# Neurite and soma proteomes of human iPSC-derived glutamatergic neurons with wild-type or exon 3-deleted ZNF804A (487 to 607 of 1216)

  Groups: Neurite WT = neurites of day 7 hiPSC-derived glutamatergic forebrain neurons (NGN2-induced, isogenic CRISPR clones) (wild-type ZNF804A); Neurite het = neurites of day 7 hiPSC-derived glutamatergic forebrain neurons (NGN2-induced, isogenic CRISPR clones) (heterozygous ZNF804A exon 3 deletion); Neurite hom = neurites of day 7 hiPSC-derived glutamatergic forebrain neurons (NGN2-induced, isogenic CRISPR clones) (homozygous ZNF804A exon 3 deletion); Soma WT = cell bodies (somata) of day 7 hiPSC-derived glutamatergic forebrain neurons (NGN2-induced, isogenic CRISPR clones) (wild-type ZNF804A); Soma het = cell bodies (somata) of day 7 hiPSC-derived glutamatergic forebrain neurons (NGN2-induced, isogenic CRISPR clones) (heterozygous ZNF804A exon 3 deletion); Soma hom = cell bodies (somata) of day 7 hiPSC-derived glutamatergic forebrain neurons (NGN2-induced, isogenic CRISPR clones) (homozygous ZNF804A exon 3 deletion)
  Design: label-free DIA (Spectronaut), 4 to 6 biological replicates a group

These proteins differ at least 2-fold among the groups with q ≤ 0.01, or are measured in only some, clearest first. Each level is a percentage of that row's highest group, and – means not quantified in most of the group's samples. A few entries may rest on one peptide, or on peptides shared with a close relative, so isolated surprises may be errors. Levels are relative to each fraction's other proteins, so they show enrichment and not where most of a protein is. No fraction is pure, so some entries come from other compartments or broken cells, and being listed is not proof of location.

{"gene name": "CAPZB", "accession": "B1AK88", "description": "F-actin-capping protein subunit beta", "Neurite WT": 95, "Neurite het": 100, "Neurite hom": 94, "Soma WT": 41, "Soma het": 56, "Soma hom": 55}
{"gene name": "CBX5", "accession": "P45973", "description": "Chromobox protein homolog 5", "Neurite WT": 24, "Neurite het": 36, "Neurite hom": 39, "Soma WT": 96, "Soma het": 100, "Soma hom": 76}
{"gene name": "RSBN1L", "accession": "Q6PCB5", "description": "Lysine-specific demethylase RSBN1L", "Neurite WT": "–", "Neurite het": 32, "Neurite hom": 19, "Soma WT": 72, "Soma het": 100, "Soma hom": 90}
{"gene name": "MYT1", "accession": "Q01538", "description": "Myelin transcription factor 1", "Neurite WT": 30, "Neurite het": 39, "Neurite hom": 33, "Soma WT": 100, "Soma het": 92, "Soma hom": 59}
{"gene name": "RRP1B", "accession": "Q14684", "description": "Ribosomal RNA processing protein 1 homolog B", "Neurite WT": 24, "Neurite het": 25, "Neurite hom": 18, "Soma WT": 100, "Soma het": 83, "Soma hom": 77}
{"gene name": "PIAS1/PIAS2", "accession": "O75925", "description": "E3 SUMO-protein ligase PIAS1", "Neurite WT": 29, "Neurite het": 39, "Neurite hom": 34, "Soma WT": 100, "Soma het": 71, "Soma hom": 86}
{"gene name": "ZNF609", "accession": "O15014", "description": "Zinc finger protein 609", "Neurite WT": 34, "Neurite het": 37, "Neurite hom": 35, "Soma WT": 93, "Soma het": 100, "Soma hom": 90}
{"gene name": "NT5C2", "accession": "P49902", "description": "Cytosolic purine 5'-nucleotidase", "Neurite WT": 100, "Neurite het": 94, "Neurite hom": 95, "Soma WT": 55, "Soma het": 47, "Soma hom": 59}
{"gene name": "WDR36", "accession": "Q8NI36", "description": "WD repeat-containing protein 36", "Neurite WT": 37, "Neurite het": 40, "Neurite hom": 40, "Soma WT": 83, "Soma het": 100, "Soma hom": 83}
{"gene name": "GTF3C2", "accession": "Q8WUA4", "description": "General transcription factor 3C polypeptide 2", "Neurite WT": 40, "Neurite het": 44, "Neurite hom": 41, "Soma WT": 100, "Soma het": 100, "Soma hom": 92}
{"gene name": "NUP43", "accession": "Q8NFH3", "description": "Nucleoporin Nup43", "Neurite WT": 43, "Neurite het": 40, "Neurite hom": 50, "Soma WT": 96, "Soma het": 77, "Soma hom": 100}
{"gene name": "CTBP1", "accession": "Q13363", "description": "C-terminal-binding protein 1", "Neurite WT": 45, "Neurite het": 51, "Neurite hom": 49, "Soma WT": 99, "Soma het": 83, "Soma hom": 100}
{"gene name": "PPT2", "accession": "A0A0G2JH76", "description": "HCG1999928, isoform CRA_a", "Neurite WT": 22, "Neurite het": 75, "Neurite hom": 71, "Soma WT": 93, "Soma het": 100, "Soma hom": 78}
{"gene name": "DDX24", "accession": "Q9GZR7", "description": "ATP-dependent RNA helicase DDX24", "Neurite WT": 33, "Neurite het": "–", "Neurite hom": 23, "Soma WT": "–", "Soma het": 100, "Soma hom": 85}
{"gene name": "RTF1", "accession": "Q92541", "description": "RNA polymerase-associated protein RTF1 homolog", "Neurite WT": 47, "Neurite het": 50, "Neurite hom": 51, "Soma WT": 85, "Soma het": 100, "Soma hom": 85}
{"gene name": "KLC4", "accession": "Q9NSK0", "description": "Kinesin light chain 4", "Neurite WT": 94, "Neurite het": 98, "Neurite hom": 100, "Soma WT": 53, "Soma het": 53, "Soma hom": 47}
{"gene name": "PML", "accession": "P29590", "description": "Protein PML", "Neurite WT": 45, "Neurite het": 51, "Neurite hom": 44, "Soma WT": 100, "Soma het": 100, "Soma hom": 89}
{"gene name": "CD2BP2", "accession": "O95400", "description": "CD2 antigen cytoplasmic tail-binding protein 2", "Neurite WT": 49, "Neurite het": 45, "Neurite hom": 52, "Soma WT": 100, "Soma het": 96, "Soma hom": 91}
{"gene name": "LRRFIP2", "accession": "Q9Y608", "description": "Leucine-rich repeat flightless-interacting protein 2", "Neurite WT": 80, "Neurite het": 100, "Neurite hom": 88, "Soma WT": 52, "Soma het": 33, "Soma hom": 28}
{"gene name": "NOL4L", "accession": "A0A087X0N3", "description": "Nucleolar protein 4-like", "Neurite WT": 39, "Neurite het": 37, "Neurite hom": 38, "Soma WT": 100, "Soma het": 96, "Soma hom": 100}
{"gene name": "USP47", "accession": "Q96K76", "description": "Ubiquitin carboxyl-terminal hydrolase 47", "Neurite WT": 96, "Neurite het": 100, "Neurite hom": 92, "Soma WT": 45, "Soma het": 58, "Soma hom": 54}
{"gene name": "SRPK1", "accession": "Q96SB4", "description": "SRSF protein kinase 1", "Neurite WT": 34, "Neurite het": 28, "Neurite hom": 29, "Soma WT": 100, "Soma het": 75, "Soma hom": 89}
{"gene name": "GNA11", "accession": "P29992", "description": "Guanine nucleotide-binding protein subunit alpha-11", "Neurite WT": 82, "Neurite het": 100, "Neurite hom": 91, "Soma WT": 41, "Soma het": 54, "Soma hom": 57}
{"gene name": "XRN2", "accession": "Q9H0D6", "description": "5'-3' exoribonuclease 2", "Neurite WT": 38, "Neurite het": 35, "Neurite hom": 32, "Soma WT": 100, "Soma het": 87, "Soma hom": 92}
{"gene name": "SART3", "accession": "Q15020", "description": "Spliceosome associated factor 3, U4/U6 recycling protein", "Neurite WT": 49, "Neurite het": 46, "Neurite hom": 52, "Soma WT": 98, "Soma het": 100, "Soma hom": 90}
{"gene name": "RABEP2", "accession": "Q9H5N1", "description": "Rab GTPase-binding effector protein 2", "Neurite WT": 82, "Neurite het": 100, "Neurite hom": 87, "Soma WT": "–", "Soma het": 27, "Soma hom": "–"}
{"gene name": "NUP54", "accession": "Q7Z3B4", "description": "Nucleoporin p54", "Neurite WT": 45, "Neurite het": 46, "Neurite hom": 50, "Soma WT": 100, "Soma het": 95, "Soma hom": 93}
{"gene name": "TARDBP", "accession": "Q13148", "description": "TAR DNA-binding protein 43", "Neurite WT": 48, "Neurite het": 53, "Neurite hom": 56, "Soma WT": 97, "Soma het": 100, "Soma hom": 98}
{"gene name": "CSRP2", "accession": "Q16527", "description": "Cysteine and glycine-rich protein 2", "Neurite WT": 100, "Neurite het": 86, "Neurite hom": 87, "Soma WT": 82, "Soma het": 23, "Soma hom": 46}
{"gene name": "STK24", "accession": "Q9Y6E0", "description": "Serine/threonine-protein kinase 24", "Neurite WT": 91, "Neurite het": 100, "Neurite hom": 93, "Soma WT": 50, "Soma het": 54, "Soma hom": 50}
{"gene name": "PRPF38A", "accession": "Q8NAV1", "description": "Pre-mRNA-splicing factor 38A", "Neurite WT": 38, "Neurite het": 33, "Neurite hom": 42, "Soma WT": 100, "Soma het": 89, "Soma hom": 79}
{"gene name": "ARID3A", "accession": "Q99856", "description": "AT-rich interactive domain-containing protein 3A", "Neurite WT": 48, "Neurite het": 48, "Neurite hom": 45, "Soma WT": 92, "Soma het": 100, "Soma hom": 82}
{"gene name": "RAB3C", "accession": "Q96E17", "description": "Ras-related protein Rab-3C", "Neurite WT": 100, "Neurite het": 88, "Neurite hom": 97, "Soma WT": 43, "Soma het": 32, "Soma hom": 44}
{"gene name": "TACC2", "accession": "E7EMZ9", "description": "Transforming acidic coiled-coil-containing protein 2", "Neurite WT": 100, "Neurite het": 77, "Neurite hom": 97, "Soma WT": 38, "Soma het": 46, "Soma hom": 44}
{"gene name": "SMC3", "accession": "Q9UQE7", "description": "Structural maintenance of chromosomes protein 3", "Neurite WT": 47, "Neurite het": 48, "Neurite hom": 47, "Soma WT": 100, "Soma het": 98, "Soma hom": 88}
{"gene name": "RPA1", "accession": "P27694", "description": "Replication protein A 70 kDa DNA-binding subunit", "Neurite WT": 45, "Neurite het": 54, "Neurite hom": 52, "Soma WT": 100, "Soma het": 89, "Soma hom": 100}
{"gene name": "MCF2L2", "accession": "Q86YR7", "description": "Probable guanine nucleotide exchange factor MCF2L2", "Neurite WT": 100, "Neurite het": 18, "Neurite hom": 76, "Soma WT": "–", "Soma het": 40, "Soma hom": 82}
{"gene name": "NOP2", "accession": "P46087", "description": "28S rRNA (cytosine(4447)-C(5))-methyltransferase", "Neurite WT": 31, "Neurite het": 29, "Neurite hom": 33, "Soma WT": 91, "Soma het": 100, "Soma hom": 90}
{"gene name": "KIF5B", "accession": "P33176", "description": "Kinesin-1 heavy chain", "Neurite WT": 100, "Neurite het": 92, "Neurite hom": 90, "Soma WT": 50, "Soma het": 55, "Soma hom": 48}
{"gene name": "MOGS", "accession": "Q13724", "description": "Mannosyl-oligosaccharide glucosidase", "Neurite WT": 46, "Neurite het": 57, "Neurite hom": 54, "Soma WT": 96, "Soma het": 98, "Soma hom": 100}
{"gene name": "INTS4", "accession": "Q96HW7", "description": "Integrator complex subunit 4", "Neurite WT": 34, "Neurite het": 32, "Neurite hom": 37, "Soma WT": 100, "Soma het": 72, "Soma hom": 62}
{"gene name": "SEPTIN6", "accession": "Q14141", "description": "Septin-6", "Neurite WT": 98, "Neurite het": 100, "Neurite hom": 98, "Soma WT": 48, "Soma het": 62, "Soma hom": 57}
{"gene name": "SBNO1", "accession": "A3KN83", "description": "Protein strawberry notch homolog 1", "Neurite WT": 23, "Neurite het": 54, "Neurite hom": 23, "Soma WT": 81, "Soma het": 100, "Soma hom": 77}
{"gene name": "KDM1A", "accession": "O60341", "description": "Lysine-specific histone demethylase 1A", "Neurite WT": 46, "Neurite het": 44, "Neurite hom": 45, "Soma WT": 82, "Soma het": 100, "Soma hom": 88}
{"gene name": "GMIP", "accession": "Q9P107", "description": "GEM-interacting protein", "Neurite WT": 100, "Neurite het": 97, "Neurite hom": 85, "Soma WT": 36, "Soma het": 66, "Soma hom": 45}
{"gene name": "TBL1XR1", "accession": "Q9BZK7", "description": "F-box-like/WD repeat-containing protein TBL1XR1", "Neurite WT": 41, "Neurite het": 48, "Neurite hom": 40, "Soma WT": 100, "Soma het": 83, "Soma hom": 98}
{"gene name": "SH3BGRL", "accession": "O75368", "description": "Adapter SH3BGRL", "Neurite WT": 100, "Neurite het": 76, "Neurite hom": 91, "Soma WT": 58, "Soma het": 27, "Soma hom": 59}
{"gene name": "ACTR3", "accession": "P61158", "description": "Actin-related protein 3", "Neurite WT": 88, "Neurite het": 100, "Neurite hom": 91, "Soma WT": 45, "Soma het": 49, "Soma hom": 52}
{"gene name": "SAP130", "accession": "Q9H0E3", "description": "Histone deacetylase complex subunit SAP130", "Neurite WT": 26, "Neurite het": 18, "Neurite hom": 24, "Soma WT": 60, "Soma het": 100, "Soma hom": 67}
{"gene name": "RAB3A", "accession": "P20336", "description": "Ras-related protein Rab-3A", "Neurite WT": 100, "Neurite het": 95, "Neurite hom": 91, "Soma WT": 34, "Soma het": 44, "Soma hom": 59}
{"gene name": "DDAH1", "accession": "O94760", "description": "N(G),N(G)-dimethylarginine dimethylaminohydrolase 1", "Neurite WT": 100, "Neurite het": 98, "Neurite hom": 85, "Soma WT": 45, "Soma het": 41, "Soma hom": 36}
{"gene name": "FERMT2", "accession": "Q96AC1", "description": "Fermitin family homolog 2", "Neurite WT": 99, "Neurite het": 81, "Neurite hom": 100, "Soma WT": 37, "Soma het": 45, "Soma hom": 36}
{"gene name": "ALDH1A1", "accession": "P00352", "description": "Aldehyde dehydrogenase 1A1", "Neurite WT": 17, "Neurite het": 21, "Neurite hom": 20, "Soma WT": 100, "Soma het": 60, "Soma hom": 96}
{"gene name": "GLA", "accession": "P06280", "description": "Alpha-galactosidase A", "Neurite WT": 35, "Neurite het": 50, "Neurite hom": 42, "Soma WT": 92, "Soma het": 100, "Soma hom": 88}
{"gene name": "FTSJ3", "accession": "Q8IY81", "description": "pre-rRNA 2'-O-ribose RNA methyltransferase FTSJ3", "Neurite WT": 18, "Neurite het": 16, "Neurite hom": 19, "Soma WT": 38, "Soma het": 66, "Soma hom": 100}
{"gene name": "ADD3", "accession": "Q9UEY8", "description": "Gamma-adducin", "Neurite WT": 76, "Neurite het": 100, "Neurite hom": 77, "Soma WT": 21, "Soma het": 20, "Soma hom": 44}
{"gene name": "MAPRE1", "accession": "Q15691", "description": "Microtubule-associated protein RP/EB family member 1", "Neurite WT": 97, "Neurite het": 100, "Neurite hom": 97, "Soma WT": 51, "Soma het": 50, "Soma hom": 50}
{"gene name": "SLAIN2", "accession": "Q9P270", "description": "SLAIN motif-containing protein 2", "Neurite WT": 94, "Neurite het": 100, "Neurite hom": 89, "Soma WT": 45, "Soma het": 50, "Soma hom": 46}
{"gene name": "CELF4", "accession": "Q9BZC1", "description": "CUGBP Elav-like family member 4", "Neurite WT": 46, "Neurite het": 38, "Neurite hom": 35, "Soma WT": 100, "Soma het": 78, "Soma hom": 76}
{"gene name": "VRK1", "accession": "Q99986", "description": "Serine/threonine-protein kinase VRK1", "Neurite WT": 38, "Neurite het": 42, "Neurite hom": 39, "Soma WT": 84, "Soma het": 100, "Soma hom": 96}
{"gene name": "NUP155", "accession": "O75694", "description": "Nuclear pore complex protein Nup155", "Neurite WT": 43, "Neurite het": 45, "Neurite hom": 47, "Soma WT": 86, "Soma het": 100, "Soma hom": 99}
{"gene name": "CORO1B", "accession": "Q9BR76", "description": "Coronin-1B", "Neurite WT": 82, "Neurite het": 100, "Neurite hom": 100, "Soma WT": 45, "Soma het": 52, "Soma hom": 51}
{"gene name": "NUP153", "accession": "P49790", "description": "Nuclear pore complex protein Nup153", "Neurite WT": 34, "Neurite het": 36, "Neurite hom": 37, "Soma WT": 100, "Soma het": 94, "Soma hom": 64}
{"gene name": "CNN2", "accession": "Q99439", "description": "Calponin-2", "Neurite WT": 100, "Neurite het": 76, "Neurite hom": 78, "Soma WT": 30, "Soma het": 38, "Soma hom": 34}
{"gene name": "VAT1", "accession": "Q99536", "description": "Synaptic vesicle membrane protein VAT-1 homolog", "Neurite WT": 100, "Neurite het": 84, "Neurite hom": 86, "Soma WT": 48, "Soma het": 52, "Soma hom": 56}
{"gene name": "DBNL", "accession": "Q9UJU6", "description": "Drebrin-like protein", "Neurite WT": 85, "Neurite het": 100, "Neurite hom": 95, "Soma WT": 49, "Soma het": 54, "Soma hom": 43}
{"gene name": "ACAT2", "accession": "Q9BWD1", "description": "Acetyl-CoA acetyltransferase, cytosolic", "Neurite WT": 98, "Neurite het": 100, "Neurite hom": 98, "Soma WT": 33, "Soma het": 49, "Soma hom": 47}
{"gene name": "GPC4", "accession": "O75487", "description": "Glypican-4", "Neurite WT": 74, "Neurite het": 74, "Neurite hom": 100, "Soma WT": 40, "Soma het": 17, "Soma hom": 53}
{"gene name": "WDR44", "accession": "Q5JSH3", "description": "WD repeat-containing protein 44", "Neurite WT": 100, "Neurite het": 92, "Neurite hom": 86, "Soma WT": 42, "Soma het": 58, "Soma hom": 42}
{"gene name": "BLVRB", "accession": "P30043", "description": "Flavin reductase (NADPH)", "Neurite WT": 100, "Neurite het": 94, "Neurite hom": 89, "Soma WT": 56, "Soma het": 30, "Soma hom": 41}
{"gene name": "MAP2K3", "accession": "P46734", "description": "Dual specificity mitogen-activated protein kinase kinase 3", "Neurite WT": 72, "Neurite het": 100, "Neurite hom": 96, "Soma WT": 28, "Soma het": 72, "Soma hom": 71}
{"gene name": "HNRNPLL", "accession": "Q8WVV9", "description": "Heterogeneous nuclear ribonucleoprotein L-like", "Neurite WT": 44, "Neurite het": 39, "Neurite hom": 42, "Soma WT": 90, "Soma het": 100, "Soma hom": 84}
{"gene name": "NUMBL", "accession": "Q9Y6R0", "description": "Numb-like protein", "Neurite WT": 91, "Neurite het": 100, "Neurite hom": 88, "Soma WT": 48, "Soma het": 54, "Soma hom": 48}
{"gene name": "CWC22", "accession": "Q9HCG8", "description": "Pre-mRNA-splicing factor CWC22 homolog", "Neurite WT": 29, "Neurite het": 32, "Neurite hom": 25, "Soma WT": 100, "Soma het": 98, "Soma hom": 90}
{"gene name": "ZMYM3", "accession": "Q14202", "description": "Zinc finger MYM-type protein 3", "Neurite WT": 24, "Neurite het": 16, "Neurite hom": 29, "Soma WT": 96, "Soma het": 100, "Soma hom": 57}
{"gene name": "NOVA1", "accession": "P51513", "description": "RNA-binding protein Nova-1", "Neurite WT": 42, "Neurite het": 43, "Neurite hom": 43, "Soma WT": 100, "Soma het": 75, "Soma hom": 92}
{"gene name": "EXOSC8", "accession": "Q96B26", "description": "Exosome complex component RRP43", "Neurite WT": 47, "Neurite het": 50, "Neurite hom": 48, "Soma WT": 100, "Soma het": 92, "Soma hom": 93}
{"gene name": "ARID1B", "accession": "Q8NFD5", "description": "AT-rich interactive domain-containing protein 1B", "Neurite WT": 42, "Neurite het": 43, "Neurite hom": 45, "Soma WT": 82, "Soma het": 100, "Soma hom": 82}
{"gene name": "ZNF574", "accession": "Q6ZN55", "description": "Zinc finger protein 574", "Neurite WT": 22, "Neurite het": 26, "Neurite hom": 25, "Soma WT": 60, "Soma het": 100, "Soma hom": 64}
{"gene name": "NAPB", "accession": "Q9H115", "description": "Beta-soluble NSF attachment protein", "Neurite WT": 100, "Neurite het": 91, "Neurite hom": 94, "Soma WT": 49, "Soma het": 47, "Soma hom": 57}
{"gene name": "LUC7L3", "accession": "O95232", "description": "Luc7-like protein 3", "Neurite WT": 43, "Neurite het": 44, "Neurite hom": 49, "Soma WT": 95, "Soma het": 100, "Soma hom": 100}
{"gene name": "PBRM1", "accession": "Q86U86", "description": "Protein polybromo-1", "Neurite WT": 40, "Neurite het": 19, "Neurite hom": 21, "Soma WT": 100, "Soma het": 84, "Soma hom": 78}
{"gene name": "PRCP", "accession": "P42785", "description": "Lysosomal Pro-X carboxypeptidase", "Neurite WT": 39, "Neurite het": 31, "Neurite hom": 43, "Soma WT": 100, "Soma het": 66, "Soma hom": 90}
{"gene name": "CD276", "accession": "Q5ZPR3", "description": "CD276 antigen", "Neurite WT": 98, "Neurite het": 100, "Neurite hom": 80, "Soma WT": 29, "Soma het": 71, "Soma hom": 46}
{"gene name": "THRAP3", "accession": "Q9Y2W1", "description": "Thyroid hormone receptor-associated protein 3", "Neurite WT": 39, "Neurite het": 40, "Neurite hom": 39, "Soma WT": 100, "Soma het": 100, "Soma hom": 78}
{"gene name": "TUBB8", "accession": "Q3ZCM7", "description": "Tubulin beta-8 chain", "Neurite WT": 56, "Neurite het": 100, "Neurite hom": 94, "Soma WT": 17, "Soma het": 55, "Soma hom": 26}
{"gene name": "TGFBRAP1", "accession": "Q8WUH2", "description": "Transforming growth factor-beta receptor-associated protein 1", "Neurite WT": 33, "Neurite het": 39, "Neurite hom": 34, "Soma WT": 88, "Soma het": 64, "Soma hom": 100}
{"gene name": "SF3A1", "accession": "Q15459", "description": "Splicing factor 3A subunit 1", "Neurite WT": 44, "Neurite het": 44, "Neurite hom": 42, "Soma WT": 92, "Soma het": 100, "Soma hom": 93}
{"gene name": "NDRG2", "accession": "Q9UN36", "description": "Protein NDRG2", "Neurite WT": 69, "Neurite het": 100, "Neurite hom": 83, "Soma WT": 21, "Soma het": 28, "Soma hom": 67}
{"gene name": "CHD7", "accession": "Q9P2D1", "description": "Chromodomain-helicase-DNA-binding protein 7", "Neurite WT": 21, "Neurite het": 26, "Neurite hom": 22, "Soma WT": 51, "Soma het": 100, "Soma hom": 73}
{"gene name": "AKAP8", "accession": "O43823", "description": "A-kinase anchor protein 8", "Neurite WT": 33, "Neurite het": 37, "Neurite hom": 34, "Soma WT": 100, "Soma het": 91, "Soma hom": 92}
{"gene name": "NUP35", "accession": "Q8NFH5", "description": "Nucleoporin NUP35", "Neurite WT": 31, "Neurite het": 35, "Neurite hom": 34, "Soma WT": 100, "Soma het": 77, "Soma hom": 96}
{"gene name": "TWF1", "accession": "Q12792", "description": "Twinfilin-1", "Neurite WT": 88, "Neurite het": 97, "Neurite hom": 100, "Soma WT": 48, "Soma het": 62, "Soma hom": 46}
{"gene name": "IFT25", "accession": "Q9Y547", "description": "Intraflagellar transport protein 25 homolog", "Neurite WT": 65, "Neurite het": 90, "Neurite hom": 100, "Soma WT": "–", "Soma het": 23, "Soma hom": 25}
{"gene name": "DCLK1", "accession": "O15075", "description": "Serine/threonine-protein kinase DCLK1", "Neurite WT": 100, "Neurite het": 94, "Neurite hom": 90, "Soma WT": 49, "Soma het": 47, "Soma hom": 48}
{"gene name": "FLII", "accession": "Q13045", "description": "Protein flightless-1 homolog", "Neurite WT": 100, "Neurite het": 97, "Neurite hom": 86, "Soma WT": 48, "Soma het": 54, "Soma hom": 44}
{"gene name": "GOT1", "accession": "P17174", "description": "Aspartate aminotransferase, cytoplasmic", "Neurite WT": 92, "Neurite het": 100, "Neurite hom": 95, "Soma WT": 52, "Soma het": 47, "Soma hom": 51}
{"gene name": "CRACD", "accession": "Q6ZU35", "description": "Capping protein-inhibiting regulator of actin dynamics", "Neurite WT": 100, "Neurite het": 99, "Neurite hom": 96, "Soma WT": 40, "Soma het": 57, "Soma hom": 47}
{"gene name": "RAB6B", "accession": "Q9NRW1", "description": "Ras-related protein Rab-6B", "Neurite WT": 100, "Neurite het": 96, "Neurite hom": 91, "Soma WT": 61, "Soma het": 50, "Soma hom": 56}
{"gene name": "KARS1", "accession": "Q15046", "description": "Lysine--tRNA ligase", "Neurite WT": 59, "Neurite het": 47, "Neurite hom": 53, "Soma WT": 90, "Soma het": 92, "Soma hom": 100}
{"gene name": "YTHDF2", "accession": "Q9Y5A9", "description": "YTH domain-containing family protein 2", "Neurite WT": 32, "Neurite het": 47, "Neurite hom": 47, "Soma WT": 100, "Soma het": 93, "Soma hom": 70}
{"gene name": "MARK2", "accession": "Q7KZI7", "description": "Serine/threonine-protein kinase MARK2", "Neurite WT": 86, "Neurite het": 100, "Neurite hom": 96, "Soma WT": 48, "Soma het": 40, "Soma hom": 34}
{"gene name": "SDF4", "accession": "Q9BRK5", "description": "45 kDa calcium-binding protein", "Neurite WT": 44, "Neurite het": 32, "Neurite hom": 32, "Soma WT": 100, "Soma het": 74, "Soma hom": 68}
{"gene name": "HIRA", "accession": "P54198", "description": "Protein HIRA", "Neurite WT": 29, "Neurite het": 28, "Neurite hom": 30, "Soma WT": 100, "Soma het": 85, "Soma hom": 44}
{"gene name": "G6PD", "accession": "P11413", "description": "Glucose-6-phosphate 1-dehydrogenase", "Neurite WT": 86, "Neurite het": 100, "Neurite hom": 97, "Soma WT": 47, "Soma het": 50, "Soma hom": 53}
{"gene name": "RAD21", "accession": "O60216", "description": "Double-strand-break repair protein rad21 homolog", "Neurite WT": 38, "Neurite het": 46, "Neurite hom": 49, "Soma WT": 97, "Soma het": 100, "Soma hom": 88}
{"gene name": "LYPLA2", "accession": "O95372", "description": "Acyl-protein thioesterase 2", "Neurite WT": 67, "Neurite het": 81, "Neurite hom": 100, "Soma WT": 21, "Soma het": 18, "Soma hom": 67}
{"gene name": "MORC2", "accession": "Q9Y6X9", "description": "ATPase MORC2", "Neurite WT": 50, "Neurite het": 39, "Neurite hom": 44, "Soma WT": 100, "Soma het": 86, "Soma hom": 89}
{"gene name": "PAICS", "accession": "P22234", "description": "Bifunctional phosphoribosylaminoimidazole carboxylase/phosphoribosylaminoimidazole succinocarboxamide synthetase", "Neurite WT": 79, "Neurite het": 100, "Neurite hom": 85, "Soma WT": 53, "Soma het": 56, "Soma hom": 46}
{"gene name": "RNPS1", "accession": "Q15287", "description": "RNA-binding protein with serine-rich domain 1", "Neurite WT": 52, "Neurite het": 38, "Neurite hom": 43, "Soma WT": 91, "Soma het": 91, "Soma hom": 100}
{"gene name": "ZNF608", "accession": "Q9ULD9", "description": "Zinc finger protein 608", "Neurite WT": 39, "Neurite het": 28, "Neurite hom": 31, "Soma WT": 96, "Soma het": 100, "Soma hom": 85}
{"gene name": "PACSIN2", "accession": "Q9UNF0", "description": "Protein kinase C and casein kinase substrate in neurons protein 2", "Neurite WT": 94, "Neurite het": 100, "Neurite hom": 90, "Soma WT": 42, "Soma het": 59, "Soma hom": 43}
{"gene name": "RPL11", "accession": "P62913", "description": "Large ribosomal subunit protein uL5", "Neurite WT": 44, "Neurite het": 41, "Neurite hom": 45, "Soma WT": 99, "Soma het": 65, "Soma hom": 100}
{"gene name": "GTF3C5", "accession": "Q9Y5Q8", "description": "General transcription factor 3C polypeptide 5", "Neurite WT": 32, "Neurite het": 42, "Neurite hom": 42, "Soma WT": 100, "Soma het": 92, "Soma hom": 81}
{"gene name": "U2AF2", "accession": "P26368", "description": "Splicing factor U2AF 65 kDa subunit", "Neurite WT": 45, "Neurite het": 43, "Neurite hom": 46, "Soma WT": 98, "Soma het": 100, "Soma hom": 97}
{"gene name": "NUP188", "accession": "Q5SRE5", "description": "Nucleoporin NUP188", "Neurite WT": 36, "Neurite het": 44, "Neurite hom": 42, "Soma WT": 63, "Soma het": 100, "Soma hom": 76}
{"gene name": "IQGAP1", "accession": "P46940", "description": "Ras GTPase-activating-like protein IQGAP1", "Neurite WT": 93, "Neurite het": 100, "Neurite hom": 88, "Soma WT": 36, "Soma het": 48, "Soma hom": 41}
{"gene name": "SMARCD1", "accession": "Q96GM5", "description": "SWI/SNF-related matrix-associated actin-dependent regulator of chromatin subfamily D member 1", "Neurite WT": 46, "Neurite het": 43, "Neurite hom": 48, "Soma WT": 98, "Soma het": 94, "Soma hom": 100}
{"gene name": "SS18", "accession": "Q15532", "description": "Protein SSXT", "Neurite WT": 25, "Neurite het": 26, "Neurite hom": 33, "Soma WT": 100, "Soma het": 74, "Soma hom": 56}
{"gene name": "PRKCE", "accession": "Q02156", "description": "Protein kinase C epsilon type", "Neurite WT": 100, "Neurite het": 98, "Neurite hom": 88, "Soma WT": 35, "Soma het": 52, "Soma hom": 48}
{"gene name": "SAP30BP", "accession": "Q9UHR5", "description": "SAP30-binding protein", "Neurite WT": 48, "Neurite het": 41, "Neurite hom": 41, "Soma WT": 96, "Soma het": 93, "Soma hom": 100}